**Negative-ion lipid profile of mouse Neuro2A Piezo1-knockout cells expressing TMEM120A or TMEM120B**

Mouse Neuro2A neuroblastoma cells lacking Piezo1 were transiently transfected with a tdTomato control vector, a tdTomato-tagged TMEM120A, or TMEM120B. Lipids were extracted 48 hours later and measured by reversed-phase LC-MS/MS in negative-ion mode, which suits acidic phospholipids such as phosphatidic acid, phosphatidylinositol and phosphatidylglycerol. TMEM120A is a membrane protein that inhibits the mechanically activated PIEZO2 channel and resembles the fatty-acid elongase ELOVL7. TMEM120B is its close paralog.

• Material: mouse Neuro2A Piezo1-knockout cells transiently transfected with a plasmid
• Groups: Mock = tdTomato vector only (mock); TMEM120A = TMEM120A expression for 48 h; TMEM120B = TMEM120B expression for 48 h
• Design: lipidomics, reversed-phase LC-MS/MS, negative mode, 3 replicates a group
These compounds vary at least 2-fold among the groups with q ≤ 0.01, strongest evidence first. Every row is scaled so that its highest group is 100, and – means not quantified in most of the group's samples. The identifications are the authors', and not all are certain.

PA 32:0: Mock = 21, TMEM120A = 100, TMEM120B = 22; PA 34:0: Mock = 21, TMEM120A = 100, TMEM120B = 23; PA 36:0: Mock = 14, TMEM120A = 100, TMEM120B = 16; PA 30:0: Mock = 37, TMEM120A = 100, TMEM120B = 31; PA 40:0: Mock = 26, TMEM120A = 100, TMEM120B = 16.

The species that differ clearly between groups are fully saturated phosphatidic acids: 30:0, 32:0, 34:0, 36:0 and 40:0. Each peaks in TMEM120A-expressing cells, while the TMEM120B and control cells have lower levels, mostly similar to each other. Because transfection is transient, not every cell expresses the construct, and the species are assigned only by total chain length and double bonds.